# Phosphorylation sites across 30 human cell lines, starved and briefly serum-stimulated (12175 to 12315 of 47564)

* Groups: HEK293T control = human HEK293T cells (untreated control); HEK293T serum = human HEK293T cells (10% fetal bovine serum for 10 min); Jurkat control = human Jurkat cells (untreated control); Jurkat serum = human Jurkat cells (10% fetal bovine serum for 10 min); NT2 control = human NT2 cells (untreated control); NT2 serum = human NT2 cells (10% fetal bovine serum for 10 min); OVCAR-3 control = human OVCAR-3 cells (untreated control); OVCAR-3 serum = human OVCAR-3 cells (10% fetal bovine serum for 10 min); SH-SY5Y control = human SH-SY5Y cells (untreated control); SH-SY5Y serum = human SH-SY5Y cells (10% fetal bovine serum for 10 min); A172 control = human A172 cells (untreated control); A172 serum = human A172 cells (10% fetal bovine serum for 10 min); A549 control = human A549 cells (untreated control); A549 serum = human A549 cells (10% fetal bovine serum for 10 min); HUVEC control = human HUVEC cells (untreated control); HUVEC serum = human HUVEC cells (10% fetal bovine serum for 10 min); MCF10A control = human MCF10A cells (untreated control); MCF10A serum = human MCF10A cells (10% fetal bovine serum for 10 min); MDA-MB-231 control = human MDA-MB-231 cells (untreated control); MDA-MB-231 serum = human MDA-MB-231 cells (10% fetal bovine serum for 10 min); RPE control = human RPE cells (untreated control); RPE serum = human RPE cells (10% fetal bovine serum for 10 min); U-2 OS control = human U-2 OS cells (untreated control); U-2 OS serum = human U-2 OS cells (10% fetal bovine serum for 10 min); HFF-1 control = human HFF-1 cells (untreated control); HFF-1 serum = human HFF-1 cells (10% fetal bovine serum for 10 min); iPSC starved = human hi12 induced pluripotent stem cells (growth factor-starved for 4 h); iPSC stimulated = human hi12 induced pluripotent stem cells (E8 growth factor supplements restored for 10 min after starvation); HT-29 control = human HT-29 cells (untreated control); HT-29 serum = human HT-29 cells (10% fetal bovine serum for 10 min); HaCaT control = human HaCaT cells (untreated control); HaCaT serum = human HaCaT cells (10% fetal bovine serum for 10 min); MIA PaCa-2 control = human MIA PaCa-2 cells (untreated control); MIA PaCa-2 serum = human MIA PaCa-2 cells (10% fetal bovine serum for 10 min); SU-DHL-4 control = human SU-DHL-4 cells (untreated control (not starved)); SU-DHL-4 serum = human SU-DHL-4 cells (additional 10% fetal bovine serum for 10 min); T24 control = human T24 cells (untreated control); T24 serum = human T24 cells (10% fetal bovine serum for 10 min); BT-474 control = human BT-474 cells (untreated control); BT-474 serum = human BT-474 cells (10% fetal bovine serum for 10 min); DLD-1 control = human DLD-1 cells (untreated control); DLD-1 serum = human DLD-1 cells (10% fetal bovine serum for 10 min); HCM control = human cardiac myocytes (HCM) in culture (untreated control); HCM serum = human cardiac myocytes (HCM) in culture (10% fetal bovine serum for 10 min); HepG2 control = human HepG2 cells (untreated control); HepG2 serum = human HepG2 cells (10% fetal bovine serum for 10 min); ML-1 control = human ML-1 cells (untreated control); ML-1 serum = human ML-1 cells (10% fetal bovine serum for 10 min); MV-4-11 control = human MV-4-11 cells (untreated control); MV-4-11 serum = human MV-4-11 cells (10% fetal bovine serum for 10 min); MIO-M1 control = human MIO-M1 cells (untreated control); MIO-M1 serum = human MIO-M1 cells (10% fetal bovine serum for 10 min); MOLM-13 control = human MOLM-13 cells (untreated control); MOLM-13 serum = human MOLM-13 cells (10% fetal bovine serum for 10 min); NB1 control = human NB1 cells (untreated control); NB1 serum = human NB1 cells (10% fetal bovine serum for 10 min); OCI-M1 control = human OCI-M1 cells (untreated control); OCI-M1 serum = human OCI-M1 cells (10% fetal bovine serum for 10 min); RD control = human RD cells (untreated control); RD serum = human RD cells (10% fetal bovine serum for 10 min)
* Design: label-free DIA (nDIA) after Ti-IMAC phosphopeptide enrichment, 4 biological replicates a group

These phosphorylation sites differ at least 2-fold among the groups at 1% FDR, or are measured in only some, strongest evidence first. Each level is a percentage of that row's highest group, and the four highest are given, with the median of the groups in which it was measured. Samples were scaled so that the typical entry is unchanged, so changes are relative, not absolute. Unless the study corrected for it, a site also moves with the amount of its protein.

| Gene name | Site | Accession | Protein name | Levels |
| --- | --- | --- | --- | --- |
| CEP170 | S1560 | Q5SW79 | Centrosomal protein of 170 kDa | A172 serum (100), A172 control (74), HUVEC serum (50), RPE serum (47), median of 50 (4) |
| CDK13 | T588 | Q14004 | Cyclin-dependent kinase 13 | Jurkat control (100), SU-DHL-4 serum (62), RPE control (53), SU-DHL-4 control (52), median of 56 (20) |
| ZNF592 | S348 | Q92610 | Zinc finger protein 592 | SU-DHL-4 control (100), SU-DHL-4 serum (77), T24 control (53), Jurkat control (40), median of 50 (6) |
| CCDC6 | S254 | Q16204 | Coiled-coil domain-containing protein 6 | iPSC stimulated (100), OVCAR-3 serum (92), MDA-MB-231 serum (85), OCI-M1 control (84), median of 52 (15) |
| DENND5B | S833 | Q6ZUT9 | DENN domain-containing protein 5B | MIA PaCa-2 serum (100), SU-DHL-4 control (41), SU-DHL-4 serum (35), RPE serum (34), median of 48 (8) |
| HIVEP1 | S577 | P15822 | Zinc finger protein 40 | HUVEC control (100), SU-DHL-4 control (94), SH-SY5Y control (88), HUVEC serum (79), median of 34 (27) |
| SEMA6A | S994 | Q9H2E6 | Semaphorin-6A | iPSC starved (100), NT2 control (97), iPSC stimulated (94), NT2 serum (84), median of 14 (1) |
| SIT1 | S182 | Q9Y3P8 | Signaling threshold-regulating transmembrane adapter 1 | SU-DHL-4 control (100), SU-DHL-4 serum (88), Jurkat control (25), Jurkat serum (20), median of 8 (<1) |
| CEP170 | S1260 | Q5SW79 | Centrosomal protein of 170 kDa | NB1 control (100), SH-SY5Y serum (96), A172 control (92), NB1 serum (91), median of 42 (25) |
| UPF3B | S310 | Q9BZI7 | Regulator of nonsense transcripts 3B | Jurkat serum (100), Jurkat control (93), HEK293T control (53), OVCAR-3 control (48), median of 58 (14) |
| NFKB2 | S161 | Q00653 | Nuclear factor NF-kappa-B p100 subunit | OVCAR-3 serum (100), HCM serum (93), U-2 OS serum (81), ML-1 serum (56), median of 32 (11) |
| RIOK3 | T150 | O14730 | Serine/threonine-protein kinase RIO3 | HaCaT serum (100), HaCaT control (86), DLD-1 control (38), DLD-1 serum (19), median of 34 (4) |
| SPP1 | S303 | P10451 | Osteopontin | NT2 serum (100), iPSC stimulated (84), iPSC starved (82), NT2 control (81), median of 12 (7) |
| WDFY3 | S3339 | Q8IZQ1 | WD repeat and FYVE domain-containing protein 3 | A172 control (100), A172 serum (82), U-2 OS control (34), U-2 OS serum (34), median of 56 (8) |
| SCRIB | S37 | Q14160 | Protein scribble homolog | MOLM-13 serum (100), MV-4-11 serum (99), MV-4-11 control (97), BT-474 control (90), median of 60 (38) |
| PRRC2B | S1453 | Q5JSZ5 | Protein PRRC2B | HT-29 control (100), HT-29 serum (93), HaCaT control (92), HEK293T control (90), median of 50 (44) |
| WRN | S1133 | Q14191 | Bifunctional 3'-5' exonuclease/ATP-dependent helicase WRN | Jurkat control (100), NT2 control (91), Jurkat serum (78), NT2 serum (69), median of 48 (22) |
| DNTTIP2 | T610 | Q5QJE6 | Deoxynucleotidyltransferase terminal-interacting protein 2 | MOLM-13 serum (100), MOLM-13 control (86), HepG2 serum (80), HepG2 control (69), median of 56 (11) |
| AHNAK | S1324 | Q09666 | Neuroblast differentiation-associated protein AHNAK | HCM control (100), HFF-1 control (99), HFF-1 serum (98), MIO-M1 serum (95), median of 46 (16) |
| PPP1R12C | S407 | Q9BZL4 | Protein phosphatase 1 regulatory subunit 12C | HFF-1 serum (100), HCM serum (65), RPE serum (39), HUVEC serum (32), median of 60 (6) |
| TFE3 | S560 | P19532 | Transcription factor E3 | A172 control (100), MDA-MB-231 control (92), NT2 control (81), A172 serum (81), median of 52 (26) |
| MAP3K2 | S153 | Q9Y2U5 | Mitogen-activated protein kinase kinase kinase 2 | ML-1 serum (100), MIO-M1 serum (93), ML-1 control (80), HFF-1 serum (63), median of 60 (16) |
| KIAA0319L | S978 | Q8IZA0 | Dyslexia-associated protein KIAA0319-like protein | HepG2 control (100), HepG2 serum (90), MCF10A control (46), NT2 serum (44), median of 58 (12) |
| MTDH | S426 | Q86UE4 | Protein LYRIC | SU-DHL-4 serum (100), HaCaT control (78), MIA PaCa-2 control (77), T24 serum (74), median of 60 (4) |
| MCF2L | S578 | O15068 | Guanine nucleotide exchange factor DBS | HT-29 serum (100), HepG2 serum (93), HepG2 control (84), HT-29 control (78), median of 28 (11) |
| SLC38A1 | S49 | Q9H2H9 | Sodium-coupled neutral amino acid symporter 1 | MCF10A control (100), MIA PaCa-2 serum (82), T24 serum (73), MCF10A serum (70), median of 48 (18) |
| EIF4G1 | S1238 | Q04637 | Eukaryotic translation initiation factor 4 gamma 1 | MIA PaCa-2 serum (100), MIA PaCa-2 control (89), SU-DHL-4 serum (68), SU-DHL-4 control (55), median of 22 (17) |
| PAICS | S274 | P22234 | Bifunctional phosphoribosylaminoimidazole carboxylase/phosphoribosylaminoimidazole succinocarboxamide synthetase | MV-4-11 serum (100), HT-29 serum (95), MV-4-11 control (87), HT-29 control (82), median of 44 (23) |
| FARP1 | S514 | Q9Y4F1 | FERM, ARHGEF and pleckstrin domain-containing protein 1 | NB1 serum (100), HCM serum (85), NB1 control (84), ML-1 serum (44), median of 36 (6) |
| SMG1 | S115 | Q96Q15 | Serine/threonine-protein kinase SMG1 | OVCAR-3 serum (100), OVCAR-3 control (90), iPSC stimulated (75), iPSC starved (57), median of 52 (10) |
| RBL1 | T369 | P28749 | Retinoblastoma-like protein 1 | MDA-MB-231 serum (100), MDA-MB-231 control (87), T24 control (81), A549 control (75), median of 60 (29) |
| TBC1D1 | S507 | Q86TI0 | TBC1 domain family member 1 | U-2 OS control (100), OVCAR-3 control (84), U-2 OS serum (66), MIO-M1 control (63), median of 34 (21) |
| CHAF1A | S206 | Q13111 | Chromatin assembly factor 1 subunit A | MOLM-13 control (100), MOLM-13 serum (96), MV-4-11 serum (80), MV-4-11 control (78), median of 58 (21) |
| MAP3K1 | S35 | Q13233 | Mitogen-activated protein kinase kinase kinase 1 | MOLM-13 serum (100), MOLM-13 control (99), MV-4-11 serum (96), MV-4-11 control (90), median of 44 (18) |
| LYN | Y194 | P07948 | Tyrosine-protein kinase Lyn | MOLM-13 serum (100), MOLM-13 control (59), MV-4-11 serum (54), MV-4-11 control (46), median of 34 (6) |
| KIF18B | S404 | Q86Y91 | Kinesin-like protein KIF18B | Jurkat serum (100), Jurkat control (98), NT2 control (92), U-2 OS serum (92), median of 56 (37) |
| METTL6 | S274 | Q8TCB7 | tRNA N(3)-cytidine methyltransferase METTL6 | DLD-1 control (100), NB1 control (94), DLD-1 serum (94), HEK293T serum (82), median of 54 (21) |
| DAB2 | T221 | P98082 | Disabled homolog 2 | A172 serum (100), HUVEC serum (96), A172 control (72), HUVEC control (66), median of 22 (17) |
| CDK13 | S317 | Q14004 | Cyclin-dependent kinase 13 | Jurkat control (100), Jurkat serum (88), SU-DHL-4 control (74), NT2 control (72), median of 54 (18) |
| ARHGAP39 | S488 | Q9C0H5 | Rho GTPase-activating protein 39 | BT-474 control (100), BT-474 serum (91), RPE control (65), MDA-MB-231 serum (63), median of 34 (28) |
| RAI1 | S916 | Q7Z5J4 | Retinoic acid-induced protein 1 | MCF10A control (100), MCF10A serum (84), A549 control (69), HepG2 serum (67), median of 40 (35) |
| RBM14 | S520 | Q96PK6 | RNA-binding protein 14 | RPE control (100), RPE serum (60), ML-1 control (35), HCM serum (35), median of 56 (17) |
| ZNF687 | S140 | Q8N1G0 | Zinc finger protein 687 | BT-474 serum (100), HepG2 serum (71), OCI-M1 serum (68), HepG2 control (52), median of 54 (17) |
| LZTS1 | S233 | Q9Y250 | Leucine zipper putative tumor suppressor 1 | RD control (100), RD serum (97), HCM control (67), NB1 control (58), median of 30 (17) |
| AMPH | S262 | P49418 | Amphiphysin | A172 control (100), A172 serum (87), MIO-M1 serum (72), U-2 OS control (56), median of 16 (17) |
| ZC2HC1A | S292 | Q96GY0 | Zinc finger C2HC domain-containing protein 1A | T24 control (100), RD serum (82), RD control (82), NB1 control (74), median of 56 (24) |
| TP53BP2 | S458 | Q13625 | Apoptosis-stimulating of p53 protein 2 | HUVEC control (100), A172 serum (98), A172 control (87), RPE control (80), median of 52 (18) |
| SH3PXD2A | S1002 | Q5TCZ1 | SH3 and PX domain-containing protein 2A | MCF10A serum (100), SH-SY5Y serum (91), HaCaT serum (78), HCM serum (76), median of 52 (31) |
| FOXP1 | S83 | Q9H334 | Forkhead box protein P1 | SU-DHL-4 control (100), MOLM-13 control (91), SU-DHL-4 serum (88), HepG2 control (82), median of 54 (27) |
| CENPT | T85 | Q96BT3 | Centromere protein T | U-2 OS control (100), RD control (88), OCI-M1 control (71), OCI-M1 serum (54), median of 46 (16) |
| DONSON | S9 | Q9NYP3 | Protein downstream neighbor of Son | iPSC starved (100), HEK293T control (100), iPSC stimulated (99), NT2 control (90), median of 42 (44) |
| ABTB2 | S365 | Q8N961 | Ankyrin repeat and BTB/POZ domain-containing protein 2 | NB1 control (100), NB1 serum (74), DLD-1 control (44), HT-29 control (43), median of 26 (12) |
| RBBP6 | S1273 | Q7Z6E9 | E3 ubiquitin-protein ligase RBBP6 | HEK293T control (100), Jurkat control (97), Jurkat serum (88), HEK293T serum (87), median of 18 (36) |
| MKI67 | T1557 | P46013 | Proliferation marker protein Ki-67 | NB1 control (100), DLD-1 serum (86), NB1 serum (84), DLD-1 control (83), median of 60 (36) |
| PIEZO1 | S1646 | Q92508 | Piezo-type mechanosensitive ion channel component 1 | HFF-1 control (100), HFF-1 serum (86), HCM control (58), HUVEC control (56), median of 56 (9) |
| TBC1D9B | S1249 | Q66K14 | TBC1 domain family member 9B | Jurkat serum (100), A172 serum (88), A172 control (85), Jurkat control (57), median of 32 (11) |
| BRPF1 | S84 | P55201 | Peregrin | Jurkat control (100), Jurkat serum (97), NB1 serum (78), NT2 control (74), median of 56 (17) |
| WWC3 | S687 | Q9ULE0 | Protein WWC3 | ML-1 control (100), MIO-M1 serum (90), RPE serum (88), RPE control (86), median of 38 (26) |
| DLG5 | T946 | Q8TDM6 | Disks large homolog 5 | T24 serum (100), T24 control (96), OVCAR-3 control (73), HaCaT serum (72), median of 42 (4) |
| MAP7D1 | S452 | Q3KQU3 | MAP7 domain-containing protein 1 | MIO-M1 serum (100), HCM serum (63), ML-1 serum (59), RPE serum (38), median of 34 (3) |
| DAB2IP | S1140 | Q5VWQ8 | Disabled homolog 2-interacting protein | NB1 serum (100), NB1 control (83), HepG2 serum (80), OVCAR-3 serum (71), median of 42 (26) |
| PHLDB2 | T898 | Q86SQ0 | Pleckstrin homology-like domain family B member 2 | A172 serum (100), A172 control (84), MIA PaCa-2 serum (82), MIA PaCa-2 control (72), median of 46 (25) |
| SKP2 | S179 | Q13309 | S-phase kinase-associated protein 2 | iPSC stimulated (100), iPSC starved (86), OCI-M1 control (38), OCI-M1 serum (36), median of 50 (9) |
| ZBTB22 | S202 | O15209 | Zinc finger and BTB domain-containing protein 22 | HFF-1 control (100), RPE control (80), HFF-1 serum (67), T24 control (65), median of 44 (21) |
| TLK1 | S94 | Q9UKI8 | Serine/threonine-protein kinase tousled-like 1 | HFF-1 control (100), NT2 serum (72), HT-29 serum (70), HUVEC serum (61), median of 36 (20) |
| FASTKD2 | S126 | Q9NYY8 | FAST kinase domain-containing protein 2, mitochondrial | NT2 serum (100), NT2 control (92), A549 control (76), A549 serum (70), median of 32 (14) |
| NUP93 | S75 | Q8N1F7 | Nuclear pore complex protein Nup93 | HepG2 serum (100), HepG2 control (83), NT2 control (54), NT2 serum (40), median of 60 (6) |
| PTPN1 | S295 | P18031 | Tyrosine-protein phosphatase non-receptor type 1 | MDA-MB-231 serum (100), OCI-M1 control (99), OCI-M1 serum (95), RPE serum (87), median of 60 (29) |
| RESF1 | S352 | Q9HCM1 | Retroelement silencing factor 1 | NT2 control (100), NT2 serum (87), T24 control (64), iPSC stimulated (64), median of 26 (11) |
| FAM171A2 | S657 | A8MVW0 | Protein FAM171A2 | A172 control (100), A172 serum (98), HepG2 serum (93), HCM serum (92), median of 48 (14) |
| TNKS1BP1 | S435 | Q9C0C2 | 182 kDa tankyrase-1-binding protein | BT-474 serum (100), BT-474 control (80), HaCaT control (52), iPSC stimulated (50), median of 60 (14) |
| DOCK1 | Y1811 | Q14185 | Dedicator of cytokinesis protein 1 | HUVEC serum (100), HepG2 control (74), SH-SY5Y serum (71), HUVEC control (70), median of 42 (23) |
| GIPC1 | S40 | O14908 | PDZ domain-containing protein GIPC1 | HFF-1 serum (100), HFF-1 control (81), MIA PaCa-2 control (46), HaCaT serum (46), median of 54 (19) |
| CEP89 | S50 | Q96ST8 | Centrosomal protein of 89 kDa | RPE control (100), A172 control (87), A172 serum (76), HT-29 control (72), median of 60 (10) |
| TNIK | T1351 | Q9UKE5 | TRAF2 and NCK-interacting protein kinase | RD control (100), NB1 control (85), HCM control (85), RD serum (79), median of 36 (13) |
| PHLPP1 | T1617 | O60346 | PH domain leucine-rich repeat-containing protein phosphatase 1 | MIO-M1 control (100), iPSC stimulated (98), iPSC starved (84), HepG2 control (73), median of 36 (11) |
| TNKS1BP1 | S893 | Q9C0C2 | 182 kDa tankyrase-1-binding protein | HFF-1 serum (100), HFF-1 control (80), HUVEC control (77), HUVEC serum (70), median of 60 (20) |
| IRS1 | Y612 | P35568 | Insulin receptor substrate 1 | HCM serum (100), HCM control (99), MCF10A control (87), MCF10A serum (79), median of 22 (10) |
| PPP2R3A | S155 | Q06190 | Serine/threonine-protein phosphatase 2A regulatory subunit B'' subunit alpha | MCF10A serum (100), MCF10A control (55), OVCAR-3 serum (45), OVCAR-3 control (35), median of 34 (8) |
| USP1 | S327 | O94782 | Ubiquitin carboxyl-terminal hydrolase 1 | NT2 control (100), HEK293T control (99), HEK293T serum (96), NT2 serum (89), median of 56 (33) |
| SMG1 | S687 | Q96Q15 | Serine/threonine-protein kinase SMG1 | HT-29 control (100), MIA PaCa-2 control (98), HT-29 serum (92), MIA PaCa-2 serum (87), median of 52 (46) |
| DCBLD2 | S599 | Q96PD2 | Discoidin, CUB and LCCL domain-containing protein 2 | A172 control (100), A172 serum (87), RPE control (64), RPE serum (54), median of 24 (2) |
| IRX5 | T237 | P78411 | Iroquois-class homeodomain protein IRX-5 | BT-474 control (100), BT-474 serum (99), MCF10A control (68), MCF10A serum (49), median of 46 (13) |
| MAPK6 | S684 | Q16659 | Mitogen-activated protein kinase 6 | HUVEC control (100), HUVEC serum (62), iPSC starved (55), MIO-M1 control (55), median of 52 (20) |
| MAPK6 | S688 | Q16659 | Mitogen-activated protein kinase 6 | HUVEC control (100), HUVEC serum (62), iPSC starved (55), MIO-M1 control (55), median of 52 (20) |
| ARHGAP11A | S582 | Q6P4F7 | Rho GTPase-activating protein 11A | NB1 serum (100), NB1 control (95), MV-4-11 control (79), Jurkat control (79), median of 44 (21) |
| NPM1 | T95 | P06748 | Nucleophosmin | MIA PaCa-2 serum (100), MIA PaCa-2 control (95), OCI-M1 control (82), OCI-M1 serum (67), median of 48 (16) |
| MLH1 | S477 | P40692 | DNA mismatch repair protein Mlh1 | SU-DHL-4 serum (100), Jurkat control (76), OVCAR-3 serum (61), HaCaT serum (48), median of 34 (5) |
| TCF3 | S139 | P15923 | Transcription factor E2-alpha | SU-DHL-4 control (100), SU-DHL-4 serum (59), iPSC stimulated (54), SH-SY5Y control (52), median of 60 (12) |
| PUM2 | S136 | Q8TB72 | Pumilio homolog 2 | Jurkat control (100), SU-DHL-4 control (99), SU-DHL-4 serum (89), NT2 control (68), median of 60 (9) |
| CSNK1G3 | S413 | Q9Y6M4 | Casein kinase I isoform gamma-3 | MCF10A serum (100), A549 serum (96), A549 control (95), A172 serum (93), median of 56 (20) |
| MPP1 | S110 | Q00013 | 55 kDa erythrocyte membrane protein | OCI-M1 serum (100), OCI-M1 control (92), HCM serum (43), MIO-M1 serum (36), median of 38 (9) |
| CTDNEP1 | S49 | O95476 | CTD nuclear envelope phosphatase 1 | OCI-M1 control (100), OCI-M1 serum (99), HepG2 control (66), HepG2 serum (66), median of 56 (29) |
| C19orf47 | S151 | Q8N9M1 | Uncharacterized protein C19orf47 | OVCAR-3 serum (100), OVCAR-3 control (98), RD control (74), RD serum (64), median of 60 (21) |
| RIPK1 | S320 | Q13546 | Receptor-interacting serine/threonine-protein kinase 1 | HCM serum (100), MIO-M1 serum (95), HCM control (80), HFF-1 serum (77), median of 60 (10) |
| LASP1 | S61 | Q14847 | LIM and SH3 domain protein 1 | MIO-M1 serum (100), BT-474 control (90), BT-474 serum (80), HCM control (68), median of 54 (9) |
| MPHOSPH8 | T385 | Q99549 | M-phase phosphoprotein 8 | MOLM-13 serum (100), NB1 serum (97), MOLM-13 control (96), NB1 control (95), median of 54 (57) |
| ANAPC1 | S563 | Q9H1A4 | Anaphase-promoting complex subunit 1 | iPSC stimulated (100), iPSC starved (99), NT2 serum (76), NT2 control (68), median of 54 (25) |
| FOXO3 | S7 | O43524 | Forkhead box protein O3 | BT-474 control (100), HEK293T serum (69), BT-474 serum (67), MCF10A serum (59), median of 58 (17) |
| TRA2A | T88 | Q13595 | Transformer-2 protein homolog alpha | SU-DHL-4 control (100), Jurkat control (85), SU-DHL-4 serum (79), Jurkat serum (78), median of 50 (16) |
| TJP1 | T1425 | Q07157 | Tight junction protein 1 | HFF-1 control (100), RPE control (67), iPSC stimulated (64), ML-1 control (63), median of 50 (20) |
| RESF1 | T1240 | Q9HCM1 | Retroelement silencing factor 1 | MOLM-13 control (100), NT2 control (92), MOLM-13 serum (90), iPSC starved (83), median of 60 (20) |
| WIZ | S1335 | O95785 | Protein Wiz | RD control (100), RD serum (91), T24 control (24), OVCAR-3 control (21), median of 26 (11) |
| PAPOLG | S684 | Q9BWT3 | Poly(A) polymerase gamma | HCM serum (100), T24 serum (99), DLD-1 serum (92), SU-DHL-4 serum (61), median of 60 (20) |
| NCOR2 | T946 | Q9Y618 | Nuclear receptor corepressor 2 | BT-474 serum (100), U-2 OS serum (94), BT-474 control (89), HFF-1 serum (73), median of 58 (26) |
| MAP4K3 | S280 | Q8IVH8 | Mitogen-activated protein kinase kinase kinase kinase 3 | HCM serum (100), HCM control (98), RD control (56), RD serum (52), median of 32 (4) |
| CTNNB1 | S681 | P35222 | Catenin beta-1 | MCF10A serum (100), BT-474 serum (83), BT-474 control (81), MCF10A control (80), median of 24 (32) |
| AHNAK | S4870 | Q09666 | Neuroblast differentiation-associated protein AHNAK | HFF-1 serum (100), HFF-1 control (87), HCM control (56), HCM serum (42), median of 28 (10) |
| NKD2 | S299 | Q969F2 | Protein naked cuticle homolog 2 | MV-4-11 serum (100), OVCAR-3 control (92), MV-4-11 control (91), MIA PaCa-2 serum (76), median of 38 (14) |
| SLC46A1 | S458 | Q96NT5 | Proton-coupled folate transporter | A549 serum (100), A549 control (77), MCF10A serum (65), HaCaT serum (64), median of 44 (16) |
| TTC7A | S647 | Q9ULT0 | Tetratricopeptide repeat protein 7A | HFF-1 control (100), ML-1 control (84), ML-1 serum (73), HFF-1 serum (64), median of 60 (24) |
| TMF1 | S344 | P82094 | TATA element modulatory factor | Jurkat control (100), T24 serum (99), MIA PaCa-2 serum (86), OVCAR-3 serum (84), median of 60 (11) |
| PKM | Y390 | P14618 | Pyruvate kinase PKM | MV-4-11 control (100), MV-4-11 serum (93), A549 control (77), A549 serum (77), median of 24 (12) |
| MKI67 | S357 | P46013 | Proliferation marker protein Ki-67 | U-2 OS control (100), U-2 OS serum (98), SU-DHL-4 control (92), SU-DHL-4 serum (89), median of 60 (54) |
| DHPS | S78 | P49366 | Deoxyhypusine synthase | Jurkat serum (100), RD serum (95), MOLM-13 serum (83), MCF10A control (80), median of 36 (22) |
| ETS1 | T38 | P14921 | Protein C-ets-1 | Jurkat serum (100), Jurkat control (98), MDA-MB-231 control (75), MDA-MB-231 serum (75), median of 30 (9) |
| OTUD4 | S557 | Q01804 | OTU domain-containing protein 4 | OVCAR-3 control (100), OVCAR-3 serum (79), RD control (76), RD serum (67), median of 60 (14) |
| CDR2 | S210 | Q01850 | Cerebellar degeneration-related protein 2 | HepG2 serum (100), HepG2 control (91), ML-1 control (21), HCM serum (20), median of 40 (5) |
| NES | S934 | P48681 | Nestin | A172 serum (100), HUVEC serum (81), iPSC stimulated (69), A172 control (68), median of 30 (7) |
| GRHPR | S272 | Q9UBQ7 | Glyoxylate reductase/hydroxypyruvate reductase | MCF10A control (100), MCF10A serum (85), HUVEC control (82), MIA PaCa-2 serum (81), median of 48 (31) |
| CDC42BPA | S1719 | Q5VT25 | Serine/threonine-protein kinase MRCK alpha | T24 serum (100), T24 control (70), HT-29 serum (67), HFF-1 control (60), median of 52 (24) |
| SALL1 | S269 | Q9NSC2 | Sal-like protein 1 | iPSC starved (100), NT2 serum (99), iPSC stimulated (90), NT2 control (90), median of 10 (21) |
| BAG3 | S289 | O95817 | BAG family molecular chaperone regulator 3 | HUVEC control (100), HFF-1 control (80), A172 control (75), RPE control (63), median of 58 (18) |
| BAG3 | T285 | O95817 | BAG family molecular chaperone regulator 3 | HUVEC control (100), HFF-1 control (80), A172 control (75), RPE control (63), median of 58 (18) |
| PALS1 | Y243 | Q8N3R9 | Protein PALS1 | OVCAR-3 serum (100), MCF10A control (94), DLD-1 serum (88), RPE serum (86), median of 50 (18) |
| ACIN1 | S657 | Q9UKV3 | Apoptotic chromatin condensation inducer in the nucleus | Jurkat control (100), NT2 control (96), HEK293T control (76), SH-SY5Y control (75), median of 48 (13) |
| TRAF1 | S66 | Q13077 | TNF receptor-associated factor 1 | MDA-MB-231 control (100), MDA-MB-231 serum (91), MIO-M1 serum (62), MIO-M1 control (61), median of 30 (12) |
| LIMCH1 | T215 | Q9UPQ0 | LIM and calponin homology domains-containing protein 1 | SH-SY5Y control (100), RPE control (82), NB1 control (80), SH-SY5Y serum (70), median of 44 (26) |
| GAB1 | S274 | Q13480 | GRB2-associated-binding protein 1 | RPE serum (100), MCF10A control (93), MCF10A serum (92), RPE control (73), median of 48 (27) |
| ERCC6L2 | S1359 | Q5T890 | DNA excision repair protein ERCC-6-like 2 | NT2 control (100), NT2 serum (89), SH-SY5Y control (88), HaCaT control (73), median of 44 (20) |
| VTA1 | Y278 | Q9NP79 | Vacuolar protein sorting-associated protein VTA1 homolog | HepG2 control (100), HepG2 serum (93), RD control (85), RD serum (80), median of 32 (20) |
| ZFYVE16 | S330 | Q7Z3T8 | Zinc finger FYVE domain-containing protein 16 | OVCAR-3 serum (100), HEK293T serum (96), OVCAR-3 control (67), MIA PaCa-2 serum (56), median of 30 (20) |
| FLNC | S1624 | Q14315 | Filamin-C | HUVEC serum (100), HUVEC control (89), MIO-M1 serum (72), MIO-M1 control (70), median of 22 (34) |
| ARHGAP39 | S604 | Q9C0H5 | Rho GTPase-activating protein 39 | BT-474 serum (100), BT-474 control (92), MDA-MB-231 control (69), A549 control (59), median of 50 (28) |
| SRRM2 | S1842 | Q9UQ35 | Serine/arginine repetitive matrix protein 2 | SU-DHL-4 control (100), SU-DHL-4 serum (94), HaCaT control (60), MIA PaCa-2 serum (37), median of 22 (17) |
| TRIO | S2671 | O75962 | Triple functional domain protein | HFF-1 serum (100), HFF-1 control (92), MIO-M1 serum (70), HCM serum (70), median of 48 (14) |
| FRY | S3012 | Q5TBA9 | Protein furry homolog | MV-4-11 serum (100), MOLM-13 serum (100), MV-4-11 control (97), MOLM-13 control (84), median of 18 (37) |
| PPP1R12A | S472 | O14974 | Protein phosphatase 1 regulatory subunit 12A | OVCAR-3 control (100), OVCAR-3 serum (93), NT2 control (68), A172 control (29), median of 28 (9) |
| SETDB1 | S468 | Q15047 | Histone-lysine N-methyltransferase SETDB1 | NT2 serum (100), NT2 control (70), OCI-M1 serum (58), iPSC starved (56), median of 50 (13) |
| FMNL2 | S188 | Q96PY5 | Formin-like protein 2 | HepG2 serum (100), MCF10A serum (87), SH-SY5Y serum (84), HCM serum (78), median of 28 (36) |
| PFDN4 | S125 | Q9NQP4 | Prefoldin subunit 4 | BT-474 control (100), BT-474 serum (90), NT2 serum (62), HEK293T serum (52), median of 60 (12) |